## Polar metabolites in honey bee (Apis mellifera) eggs from three field apiaries in May and June

Eggs laid by queens in field colonies were collected in 2021 from two beekeepers in interior British Columbia in mid-May and again in mid-June, and from a third beekeeper in southern Alberta in late June. Each sample pooled freshly laid eggs. The polar fraction of a two-phase extraction was analysed by reversed-phase LC-MS in positive ion mode. Egg composition depends on what the queen is fed by workers, which in turn reflects seasonal pollen and nectar resources.

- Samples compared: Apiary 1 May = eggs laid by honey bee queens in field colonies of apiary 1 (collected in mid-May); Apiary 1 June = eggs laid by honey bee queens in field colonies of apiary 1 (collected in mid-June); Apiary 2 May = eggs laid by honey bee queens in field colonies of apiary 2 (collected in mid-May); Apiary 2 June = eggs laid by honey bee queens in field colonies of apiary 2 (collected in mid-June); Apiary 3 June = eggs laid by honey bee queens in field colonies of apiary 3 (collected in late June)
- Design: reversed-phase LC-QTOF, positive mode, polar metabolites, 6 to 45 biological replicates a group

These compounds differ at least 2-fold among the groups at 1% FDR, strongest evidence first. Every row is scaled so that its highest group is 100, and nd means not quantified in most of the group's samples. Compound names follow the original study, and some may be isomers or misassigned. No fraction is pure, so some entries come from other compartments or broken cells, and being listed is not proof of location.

- Trigonelline; Apiary 1 May = 22, Apiary 1 June = 26, Apiary 2 May = 17, Apiary 2 June = 57, Apiary 3 June = 100
- Betaine; Apiary 1 May = 35, Apiary 1 June = 32, Apiary 2 May = 29, Apiary 2 June = 50, Apiary 3 June = 100
- S-Methylmethionine; Apiary 1 May = 100, Apiary 1 June = 28, Apiary 2 May = 64, Apiary 2 June = 27, Apiary 3 June = 30
- Stachyose; Apiary 1 May = 22, Apiary 1 June = 60, Apiary 2 May = 24, Apiary 2 June = 100, Apiary 3 June = 80
- Kestose; Apiary 1 May = 32, Apiary 1 June = 64, Apiary 2 May = 34, Apiary 2 June = 100, Apiary 3 June = 94

Stachyose and kestose, plant-derived oligosaccharides typical of nectar and honey, are higher in June eggs than in May eggs at both British Columbia apiaries. S-methylmethionine, a plant-derived methionine derivative, runs the other way, highest in May. Collection date here also marks a separate sampling trip, and the apiaries differ in location and management, so date and site effects cannot be fully separated from handling differences.